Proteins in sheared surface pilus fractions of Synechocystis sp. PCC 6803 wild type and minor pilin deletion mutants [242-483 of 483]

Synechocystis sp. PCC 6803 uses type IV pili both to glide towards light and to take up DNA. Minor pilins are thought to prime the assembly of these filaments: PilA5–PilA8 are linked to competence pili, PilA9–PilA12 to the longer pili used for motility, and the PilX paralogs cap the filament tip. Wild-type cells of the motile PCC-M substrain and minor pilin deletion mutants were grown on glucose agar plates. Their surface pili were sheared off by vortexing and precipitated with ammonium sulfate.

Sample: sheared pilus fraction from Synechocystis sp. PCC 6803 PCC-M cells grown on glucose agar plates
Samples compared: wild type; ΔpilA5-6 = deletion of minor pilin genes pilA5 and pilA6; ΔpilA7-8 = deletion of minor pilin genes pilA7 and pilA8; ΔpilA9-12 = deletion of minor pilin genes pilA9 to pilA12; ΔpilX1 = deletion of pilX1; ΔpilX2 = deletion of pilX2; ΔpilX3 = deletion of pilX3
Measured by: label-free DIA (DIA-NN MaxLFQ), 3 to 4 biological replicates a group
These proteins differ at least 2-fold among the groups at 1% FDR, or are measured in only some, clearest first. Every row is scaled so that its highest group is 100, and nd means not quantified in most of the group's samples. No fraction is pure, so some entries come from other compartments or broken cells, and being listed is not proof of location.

| gene or accession | name | wild type | ΔpilA5-6 | ΔpilA7-8 | ΔpilA9-12 | ΔpilX1 | ΔpilX2 | ΔpilX3 |
| --- | --- | --- | --- | --- | --- | --- | --- | --- |
| hhoA | Putative serine protease HhoA | 43 | 83 | 100 | 51 | 59 | 27 | 54 |
| sll0931 | Sll0931 protein | 28 | 41 | 100 | 66 | 20 | 20 | 53 |
| slr1740 | Extracellular solute-binding protein | 54 | 65 | 100 | 50 | 42 | 28 | 55 |
| sll1835 | Sll1835 protein | 41 | 35 | 100 | 55 | 25 | 22 | 59 |
| slr2052 | Slr2052 protein | 45 | 100 | 34 | 37 | 84 | 24 | 32 |
| sll0300 |  | 27 | 54 | 100 | 61 | 25 | 23 | 93 |
| sll1885 | Sll1885 protein | 31 | 100 | 49 | 52 | 39 | 28 | 27 |
| sll1186 | Sll1186 protein | 59 | 43 | 46 | 81 | 63 | 100 | 75 |
| slr0559 |  | 47 | 100 | 93 | 52 | 43 | 26 | 72 |
| sll1453 |  | 100 | 35 | 74 | 43 | 72 | 95 | 74 |
| ssl3364 | Ssl3364 protein | 63 | 100 | 27 | 28 | 57 | 33 | 75 |
| sll0915 |  | 38 | 100 | 44 | 24 | 47 | 29 | 60 |
| sigC | Probable RNA polymerase sigma-C factor | 66 | 51 | 57 | 82 | 75 | 100 | 44 |
| slr0607 | Slr0607 protein | 31 | 100 | 34 | 25 | 55 | 21 | 71 |
| slr2043 |  | 55 | 100 | 86 | 71 | 59 | 22 | 92 |
| sll1863 | Sll1863 protein | 56 | 100 | 65 | 66 | 63 | 32 | 67 |
| sll7086 | Uncharacterized protein | 84 | 100 | 76 | 39 | 70 | 39 | 81 |
| sll0943 | Sll0943 protein | 36 | 92 | 92 | 100 | 39 | 35 | 67 |
| sll0408 | Putative thylakoid lumen peptidyl-prolyl cis-trans isomerase sll0408 | 90 | 34 | 37 | 46 | 97 | 100 | 54 |
| sepF | Cell division protein SepF | 100 | 38 | 74 | 31 | 52 | 61 | 59 |
| slr0967 | Slr0967 protein | 58 | 100 | 45 | 24 | 60 | 20 | 67 |
| sll1689 |  | 49 | 100 | 63 | 48 | 69 | 26 | 59 |
| chr1_281362 |  | 100 | 41 | 95 | 57 | 69 | 96 | 52 |
| sll0141 | Sll0141 protein | 38 | 98 | 100 | 80 | 70 | 35 | 72 |
| slr1865 | Slr1865 protein | 42 | 83 | 100 | 67 | 44 | 30 | 60 |
| slr1248 |  | 78 | 75 | 40 | 59 | 88 | 28 | 100 |
| sll0261 | Potassium channel | 100 | 34 | 34 | nd | 64 | 82 | 56 |
| ssr1853 | Ssr1853 protein | 70 | 72 | 100 | 72 | 30 | 22 | 64 |
| sll1481 | Sll1481 protein | 100 | 75 | 51 | 43 | 94 | 65 | 66 |
| sodB | Superoxide dismutase [Fe] | 70 | 91 | 64 | 43 | 100 | 27 | 100 |
| cysR | Regulatory protein CysR homolog | 41 | 100 | 38 | 47 | 87 | 53 | 72 |
| slr0334 | Slr0334 protein | 33 | 53 | 75 | 100 | 28 | 22 | 71 |
| slr1391 | Slr1391 protein | 44 | 100 | 79 | 60 | 50 | 28 | 69 |
| sll0188 | Sll0188 protein | 51 | 57 | 100 | 78 | 48 | 40 | 50 |
| ssl3044 | Hydrogenase component | 56 | 100 | 41 | 49 | 79 | 39 | 65 |
| chr1_163525 |  | 56 | 35 | 84 | 100 | 48 | 26 | 57 |
| sll1783 | Uncharacterized protein sll1783 | 93 | 30 | 43 | 45 | 66 | 100 | 69 |
| slr7096 | Slr7096 protein | 45 | 100 | 27 | nd | 67 | nd | 55 |
| ggtB | Osmoprotective compounds-binding protein GgtB | 67 | 100 | 70 | 64 | 48 | 30 | 78 |
| slr0442 | Slr0442 protein | 65 | 81 | 100 | 96 | 48 | nd | 86 |
| sll1581 |  | 55 | 100 | 97 | 70 | 49 | 39 | 73 |
| sll7063 | CRISPR type III-associated protein domain-containing protein | 61 | 67 | 100 | 23 | 58 | 21 | 46 |
| sll0704 |  | 58 | 28 | 43 | 59 | 51 | 100 | 50 |
| ssr0693 | Ssr0693 protein | 36 | 42 | 79 | 58 | 47 | 27 | 100 |
| slr6016 | Slr6016 protein | 62 | 67 | 100 | 38 | 65 | 41 | 68 |
| fbaA | Fructose-bisphosphate aldolase class 2 | 100 | 76 | 75 | 81 | 85 | 99 | 48 |
| slr0196 | Slr0196 protein | nd | 43 | 52 | 54 | 26 | 10 | 100 |
| sll1620 | Sll1620 protein | 92 | 35 | 36 | 40 | 100 | 95 | 54 |
| lepB2 | Probable signal peptidase I-2 | 74 | 100 | 43 | 37 | 82 | 43 | 49 |
| sll1270 |  | 93 | 44 | 86 | 52 | 62 | 100 | 64 |
| slr1234 | Uncharacterized HIT-like protein slr1234 | 47 | 100 | 51 | 52 | 62 | 38 | 67 |
| fabZ | 3-hydroxyacyl-[acyl-carrier-protein] dehydratase FabZ | 33 | 69 | 79 | 98 | 85 | 100 | 78 |
| sll0872 | Sll0872 protein | 42 | 31 | 65 | 100 | 23 | 16 | 79 |
| slr5087 | Slr5087 protein | 70 | 100 | 76 | 51 | 64 | 68 | 43 |
| chr1_260970 |  | 58 | 55 | 52 | 50 | 52 | 100 | 41 |
| slr1413 | Slr1413 protein | 71 | 56 | 59 | 78 | 80 | 100 | 45 |
| slr0458 | Slr0458 protein | 79 | 72 | 40 | 65 | 74 | 100 | 74 |
| slr6014 | Slr6014 protein | 85 | 82 | 100 | 33 | 82 | 41 | 72 |
| slr1484 | Slr1484 protein | 24 | 21 | 33 | 100 | 19 | 22 | 33 |
| slr0112 | Slr0112 protein | 81 | 100 | 79 | 72 | 44 | 26 | 62 |
| sll1334 | histidine kinase | 43 | 66 | 67 | 100 | 50 | 70 | 57 |
| slr1028 | Slr1028 protein | 40 | 55 | 67 | 100 | 33 | 38 | 44 |
| sll0577 | Sll0577 protein | 94 | 50 | 28 | 29 | 100 | 77 | 57 |
| sll1132 | Sll1132 protein | 36 | 100 | 41 | 30 | 51 | 36 | 40 |
| spkD | Serine/threonine-protein kinase D | 100 | 77 | 82 | 38 | 78 | 42 | 82 |
| cyp120 | Putative cytochrome P450 120 | 100 | 43 | 41 | 43 | 68 | 80 | 53 |
| slr0727 | Slr0727 protein | 30 | 22 | 70 | 100 | 29 | 20 | 48 |
| uppP | Undecaprenyl-diphosphatase | 100 | 49 | 62 | 18 | 64 | 64 | 41 |
| ssl2296 | Putative pterin-4-alpha-carbinolamine dehydratase | 100 | 80 | 91 | 76 | 62 | 27 | 87 |
| slr1805 | histidine kinase | 57 | 34 | 47 | 61 | 100 | 99 | 56 |
| gpx1 | Hydroperoxy fatty acid reductase gpx1 | 71 | 100 | 64 | 65 | 88 | 43 | 86 |
| sll0016 |  | 87 | 100 | 86 | 75 | 59 | 38 | 68 |
| slr0420 | Slr0420 protein | 46 | 100 | 48 | 53 | 37 | 25 | 56 |
| frr | Ribosome-recycling factor | 57 | 100 | 38 | 32 | 59 | 34 | 82 |
| sll0361 | Sll0361 protein | 73 | 100 | 32 | 33 | 37 | 19 | 65 |
| slr1971 | Slr1971 protein | 39 | 75 | 61 | 100 | 46 | 41 | 50 |
| slr2121 | Kynurenine formamidase | 86 | 57 | 33 | 53 | 84 | 100 | 78 |
| slr0643 | Slr0643 protein | 92 | 59 | 81 | 44 | 100 | 95 | 67 |
| slr0106 | Slr0106 protein | 78 | 80 | 100 | 63 | 76 | 49 | 79 |
| slr6015 | Slr6015 protein | 84 | 79 | 100 | 52 | 74 | 36 | 81 |
| sll1338 | Sll1338 protein | 32 | 100 | 67 | 40 | 33 | 23 | 46 |
| chr1_74930 |  | 40 | 100 | 54 | 66 | 59 | 43 | 49 |
| petE | Plastocyanin | 95 | 43 | 38 | 34 | 100 | 89 | 60 |
| ssr1528 | Ssr1528 protein | 61 | 100 | 48 | 44 | 70 | 37 | 75 |
| psbU | Photosystem II extrinsic protein U | 100 | 60 | 36 | 30 | 83 | 71 | 71 |
| sll1053 | Sll1053 protein | 65 | 81 | 100 | 59 | 67 | 37 | 65 |
| slr0993 |  | 54 | 100 | 49 | 39 | 80 | 42 | 41 |
| chr1_66981 |  | 40 | 35 | 100 | 71 | 65 | 29 | 91 |
| psbV | Photosystem II extrinsic protein V | 94 | 42 | 43 | 43 | 86 | 100 | 58 |
| slr0193 | RNA-binding protein | 89 | 63 | 45 | 58 | 74 | 100 | 65 |
| slr1789 | Slr1789 protein | 96 | 96 | 93 | 56 | 100 | 39 | 71 |
| sll0886 | Sll0886 protein | 66 | 35 | 38 | 39 | 74 | 100 | 53 |
| sll5057 | Sll5057 protein | nd | 100 | 62 | nd | 26 | nd | nd |
| slr0897 | Endoglucanase | 51 | 39 | 33 | 100 | 38 | 47 | 66 |
| ssr2857 | Ssr2857 protein | 46 | 100 | 41 | 34 | 44 | 30 | 72 |
| sll1426 | Sll1426 protein | 44 | 49 | 99 | 100 | 16 | 15 | 76 |
| slr1053 | Slr1053 protein | 37 | 100 | 34 | 36 | 34 | 35 | 40 |
| slr1324 | histidine kinase | 36 | 35 | 36 | 66 | 57 | 100 | 41 |
| slr6044 | Slr6044 protein | 83 | 100 | 55 | 33 | 55 | 40 | 68 |
| slr0773 | Slr0773 protein | 37 | 100 | 63 | 65 | 78 | 55 | 76 |
| atpB | ATP synthase subunit a | 64 | 91 | 100 | 53 | 69 | 25 | 54 |
| ssr1480 | RNA-binding protein | 46 | 100 | 47 | 25 | 31 | 35 | 61 |
| sll0274 | Sll0274 protein | 79 | 41 | 36 | 34 | 100 | 72 | 54 |
| slr0872 | Slr0872 protein | 62 | 100 | 47 | 37 | 62 | 47 | 53 |
| sll1612 |  | 71 | 94 | 83 | 100 | 53 | 35 | 68 |
| sll0166 |  | 58 | 45 | 62 | 92 | 51 | 100 | 49 |
| slr1207 | Slr1207 protein | 100 | 71 | 77 | 46 | 86 | 74 | 79 |
| sll0350 | Sll0350 protein | 34 | 100 | 46 | 52 | 39 | 39 | 51 |
| slr5127 | Uncharacterized protein | 100 | 81 | 68 | 40 | 85 | 59 | 69 |
| sll1462 |  | 100 | 32 | 43 | 46 | 36 | 41 | 37 |
| nrtA | Nitrate/nitrite binding protein NrtA | 49 | 52 | 100 | 53 | 44 | 29 | 69 |
| sll1951 | S-layer protein | 47 | 100 | 52 | 82 | 57 | 46 | 88 |
| sll0736 | Sll0736 protein | 40 | 100 | 84 | 62 | 64 | 31 | 77 |
| slr1067 |  | 50 | 64 | 68 | 100 | 64 | 94 | 59 |
| gcvH | Glycine cleavage system H protein | 48 | 100 | 48 | 36 | 54 | 34 | 64 |
| sll0855 | Sll0855 protein | 100 | 77 | 69 | 43 | 73 | 76 | 62 |
| slr0056 |  | 47 | 59 | 100 | 85 | 61 | 55 | 62 |
| chr1_281268 |  | 59 | 65 | 100 | 56 | 40 | 30 | 69 |
| slr0493 |  | 62 | 64 | 49 | 68 | 69 | 100 | 48 |
| slr1273 | Slr1273 protein | 88 | 39 | 44 | 52 | 95 | 100 | 64 |
| nrtB | Nitrate import permease protein NrtB | 49 | 30 | 61 | 33 | 71 | 100 | 67 |
| slr0695 | Slr0695 protein | 65 | 100 | 48 | 44 | 55 | 41 | 54 |
| gloA | Probable lactoylglutathione lyase | 68 | 82 | 82 | 46 | 51 | 21 | 100 |
| slr1841 | Slr1841 protein | 32 | 100 | 55 | 66 | 54 | 56 | 59 |
| sll0574 |  | 37 | 70 | 88 | 36 | 76 | 100 | 68 |
| bioD | ATP-dependent dethiobiotin synthetase BioD | 84 | 73 | 57 | 42 | 81 | 100 | 58 |
| chlB | Light-independent protochlorophyllide reductase subunit B | 100 | 49 | 82 | 63 | 71 | 89 | 60 |
| hisI | Histidine biosynthesis bifunctional protein HisIE | 61 | 49 | 57 | 75 | 67 | 100 | 62 |
| slr1735 | ABC transporter | 81 | 48 | 81 | 65 | 67 | 100 | 63 |
| sll0237 | Sll0237 protein | 53 | 100 | 97 | 69 | 56 | 48 | 65 |
| slr1590 | Slr1590 protein | 69 | 100 | 47 | 51 | 60 | 55 | 63 |
| slr0145 | Slr0145 protein | 100 | 45 | 66 | 39 | 51 | 41 | 48 |
| glnB | Nitrogen regulatory protein P-II | 92 | 100 | 85 | 51 | 77 | 42 | 93 |
| desC | sn-1 stearoyl-lipid 9-desaturase | 74 | 45 | 69 | 69 | 96 | 100 | 66 |
| sll1387 | Sll1387 protein | 41 | 50 | 57 | 85 | 74 | 100 | 57 |
| gpx2 | Hydroperoxy fatty acid reductase Gpx2 | 57 | 100 | 48 | 41 | 57 | 37 | 54 |
| slr1077 | Slr1077 protein | 70 | 59 | 71 | 100 | 66 | 90 | 44 |
| slr0148 | Ferredoxin | 68 | 100 | 60 | 46 | 63 | 52 | 84 |
| sll1784 | Sll1784 protein | 65 | 38 | 58 | 69 | 69 | 100 | 96 |
| slr2100 | Regulatory components of sensory transduction system | 37 | 35 | 100 | 41 | 34 | 46 | 40 |
| slr0565 | Slr0565 protein | 75 | 60 | 100 | 100 | 55 | 39 | 95 |
| chr1_98110 |  | 63 | 47 | 63 | 72 | 62 | 100 | 61 |
| bfrB | Bacterioferritin BfrB | 51 | 72 | 100 | 82 | 69 | 42 | 74 |
| sll1064 | Sll1064 protein | 56 | 52 | 100 | 73 | 56 | 43 | 71 |
| sll0586 | Sll0586 protein | 57 | 100 | 68 | 77 | 80 | 50 | 65 |
| sll0980 | Sll0980 protein | 58 | 42 | 52 | 51 | 57 | 100 | 41 |
| slr1567 | Slr1567 protein | 68 | 100 | 71 | 74 | 58 | 37 | 87 |
| slr0386 | Slr0386 protein | 94 | 100 | 51 | 46 | 82 | 58 | 71 |
| sll0625 | Sll0625 protein | 49 | 72 | 82 | 100 | 62 | 60 | 62 |
| slr1931 | Slr1931 protein | 52 | 79 | nd | 100 | 43 | 36 | 69 |
| slr0544 | ABC transporter | 47 | 83 | 100 | 76 | 74 | 64 | 66 |
| sll0424 | Sll0424 protein | 45 | 39 | 45 | 84 | 75 | 100 | 52 |
| queF | NADPH-dependent 7-cyano-7-deazaguanine reductase | 41 | 87 | 98 | 85 | 78 | 93 | 100 |
| sll1271 | Sll1271 protein | 56 | 54 | 64 | 64 | 57 | 100 | 46 |
| ssr0102 |  | 42 | 100 | 38 | 55 | 58 | 49 | 68 |
| slr0851 |  | 58 | 100 | 44 | 53 | 87 | 35 | 61 |
| slr1780 | Ycf54-like protein | 75 | 98 | 52 | 49 | 90 | 71 | 100 |
| chr1_180130 |  | 77 | 100 | 72 | 48 | 68 | 35 | 78 |
| sll0148 | Sll0148 protein | 82 | 50 | 80 | 77 | 71 | 100 | 68 |
| sll1123 | Sll1123 protein | 58 | 42 | 61 | 50 | 77 | 100 | 59 |
| psbA2 | Photosystem II protein D1 2 | 47 | 66 | 92 | 91 | 64 | 100 | 68 |
| acpP | Acyl carrier protein | 80 | 100 | 48 | 46 | 68 | 61 | 67 |
| slr6110 | Slr6110 protein | 56 | 46 | 100 | 66 | 52 | 57 | 50 |
| murC | UDP-N-acetylmuramate--L-alanine ligase | 62 | 46 | 44 | 64 | 67 | 100 | 59 |
| slr1260 | Slr1260 protein | 100 | 61 | 65 | 46 | 94 | 83 | 89 |
| slr0397 | Slr0397 protein | 45 | 49 | 98 | 48 | 56 | 100 | 47 |
| sll0909 | Sll0909 protein | 43 | 100 | 35 | nd | 53 | nd | 47 |
| sll1665 | Sll1665 protein | 100 | 42 | 71 | 46 | 59 | 56 | 68 |
| ssl0242 | Ssl0242 protein | 73 | 100 | 37 | 37 | 61 | 56 | 79 |
| slr6049 | Slr6049 protein | 38 | 81 | 100 | 93 | 81 | 53 | 63 |
| slr2122 | Slr2122 protein | 37 | 43 | 48 | 100 | 44 | 40 | 49 |
| sll1286 | Sll1286 protein | 66 | 54 | 50 | 69 | 74 | 100 | 81 |
| ctpA | Carboxyl-terminal-processing protease | 53 | 32 | 40 | nd | 69 | 100 | 42 |
| sll0216 | Sll0216 protein | 46 | 55 | 83 | 100 | 57 | 58 | 53 |
| trxA | Thioredoxin | 46 | 100 | 48 | 44 | 57 | 45 | 82 |
| slr0345 | Slr0345 protein | 73 | 54 | 52 | 47 | 89 | 100 | 69 |
| menG | 2-phytyl-1,4-naphtoquinone methyltransferase | 42 | 60 | 86 | 100 | 59 | 67 | 67 |
| slr1218 | Slr1218 protein | 45 | 64 | 98 | 46 | 74 | 53 | 100 |
| sll0994 | Sll0994 protein | 100 | 52 | 38 | 41 | 80 | 83 | 50 |
| slr1076 | Slr1076 protein | 62 | 61 | 79 | 100 | 61 | 82 | 50 |
| sll1469 | Sll1469 protein | nd | 80 | 100 | 33 | 37 | nd | 90 |
| slr1854 | Slr1854 protein | 69 | 60 | 57 | 49 | 60 | 59 | 100 |
| gmhA | Phosphoheptose isomerase | 87 | 38 | 55 | 76 | 72 | 100 | 68 |
| slr0327 |  | 53 | 46 | 61 | 46 | 58 | 100 | 47 |
| mscL | Large-conductance mechanosensitive channel | 55 | 48 | 100 | 59 | 49 | 49 | 67 |
| sll0301 | Sll0301 protein | 52 | 40 | 50 | 61 | 69 | 100 | 44 |
| sll1167 |  | 100 | 70 | 85 | 43 | 52 | 81 | 65 |
| sll7077 | Sll7077 protein | 47 | 100 | 91 | nd | 89 | 34 | 74 |
| slr1167 | Uncharacterized oxidoreductase slr1167 | 79 | 100 | 51 | 57 | 80 | 38 | 64 |
| slr1600 | Slr1600 protein | 100 | 76 | 86 | 54 | 59 | 45 | 69 |
| psb28 | Photosystem II reaction center Psb28 protein | 57 | 100 | 54 | 50 | 59 | 42 | 76 |
| atpC | ATP synthase epsilon chain | 100 | 76 | 48 | 60 | 94 | 98 | 75 |
| slr1851 | Uncharacterized protein slr1851 | 62 | 67 | 49 | 79 | 49 | 67 | 100 |
| ssl0352 | Ssl0352 protein | 45 | 98 | 69 | 53 | 59 | 40 | 100 |
| slr1962 | Slr1962 protein | 87 | 64 | 100 | 56 | 58 | 48 | 67 |
| sll1062 | Sll1062 protein | 82 | 100 | 62 | 61 | 59 | 45 | 85 |
| slr0702 | Slr0702 protein | 68 | 45 | 39 | 59 | 50 | 52 | 100 |
| sll0914 | Sll0914 protein | 61 | 100 | 62 | 38 | 64 | 52 | 67 |
| pta | Phosphate acetyltransferase | 71 | 90 | 69 | 73 | 75 | 47 | 100 |
| slr1828 |  | 48 | 100 | 59 | 44 | 73 | 45 | 77 |
| sll1374 | Uncharacterized symporter sll1374 | 89 | 86 | 100 | 66 | 100 | 97 | 44 |
| slr1395 | Slr1395 protein | 48 | 89 | 89 | 100 | 90 | 86 | 89 |
| sll0681 |  | 57 | 81 | 65 | 79 | 100 | 42 | 85 |
| slr1353 | Uncharacterized protein slr1353 | 45 | 100 | 82 | 94 | 98 | 74 | 74 |
| slr0913 | Slr0913 protein | 100 | 70 | 74 | 49 | 57 | 64 | 44 |
| slr1660 | Slr1660 protein | 33 | 84 | 100 | 56 | 93 | 77 | 57 |
| ssl0467 | Ssl0467 protein | 66 | 100 | 54 | 44 | 63 | 46 | 96 |
| futA1 | Iron uptake protein A1 | 73 | 47 | 100 | 58 | 45 | 50 | 55 |
| slr1932 | Slr1932 protein | nd | 100 | 51 | nd | 40 | 59 | 37 |
| slr1306 | Slr1306 protein | 52 | 41 | 62 | 81 | 59 | 100 | 46 |
| sll1135 | Sll1135 protein | 84 | 100 | 92 | 64 | 77 | 48 | 82 |
| slr1495 | Slr1495 protein | nd | 100 | 56 | 76 | 52 | 35 | 74 |
| sll0008 | Sll0008 protein | 66 | 46 | 67 | 62 | 77 | 100 | 65 |
| sll0895 |  | 96 | 100 | 66 | 49 | 68 | 54 | 91 |
| pdxJ | Pyridoxine 5'-phosphate synthase | 41 | 80 | 74 | 79 | 81 | 81 | 100 |
| psbD | Photosystem II D2 protein | 49 | 67 | 100 | 96 | 67 | 88 | 71 |
| sll0501 | Uncharacterized glycosyltransferase sll0501 | 50 | 76 | 100 | 82 | 87 | 78 | 69 |
| truA | tRNA pseudouridine synthase A | 100 | 51 | 61 | 67 | 52 | 52 | 43 |
| sll1206 |  | 39 | 51 | 48 | 100 | 45 | nd | 44 |
| slr1576 | Slr1576 protein | 43 | 70 | 100 | 79 | 65 | 42 | 89 |
| slr1796 | Thylakoid membrane protein slr1796 | 77 | 61 | 50 | 61 | 100 | 94 | 78 |
| slr0151 | Slr0151 protein | 100 | 64 | 75 | 46 | 60 | 65 | 73 |
| ribD | Riboflavin biosynthesis protein RibD | 60 | 100 | 95 | 56 | 52 | 44 | 70 |
| chr1_16254 |  | 100 | 77 | 81 | 86 | 83 | 89 | 49 |
| slr1319 |  | 66 | 60 | 100 | 73 | 49 | 48 | 52 |
| slr0233 | Thioredoxin-like protein slr0233 | 83 | 48 | 62 | 73 | 37 | 100 | 84 |
| sll5050 | Sll5050 protein | 100 | 55 | 51 | 48 | 53 | 40 | 49 |
| kaiB3 | Circadian clock protein KaiB3 | 100 | 93 | 58 | 74 | 57 | 44 | 76 |
| psbO | Photosystem II extrinsic protein O | 100 | 49 | 66 | 61 | 80 | 95 | 68 |
| sll0682 |  | 71 | 73 | 53 | 49 | 100 | 43 | 80 |
| sll1531 | Sll1531 protein | 97 | 92 | 100 | 48 | 99 | 87 | 95 |
| sll1752 | Sll1752 protein | 49 | 53 | 71 | 100 | 83 | 64 | 64 |
| sll0498 | Sll0498 protein | 47 | 60 | 100 | 74 | 69 | 76 | 55 |
| slr0110 | Slr0110 protein | 82 | 100 | 74 | 49 | 73 | 92 | 52 |
| slr0556 | Pyridoxal phosphate homeostasis protein | 72 | 100 | 53 | 50 | 65 | 65 | 70 |
| slr0594 | Slr0594 protein | 71 | 47 | 57 | 97 | 96 | 100 | 60 |
| chr1_97004 |  | 100 | 83 | 88 | 51 | 62 | 47 | 79 |
| slr0354 | ABC transporter | nd | 80 | 100 | nd | 73 | 70 | 48 |
| slr1628 | Slr1628 protein | 72 | 85 | 57 | 48 | 85 | 59 | 100 |
| minE | Putative cell division topological specificity factor | 65 | 100 | 70 | 48 | 77 | 65 | 80 |
| sll1384 | Sll1384 protein | 91 | 100 | 78 | nd | 67 | nd | 69 |
| slr2019 | ABC transporter | 96 | 70 | 100 | nd | 79 | 77 | 75 |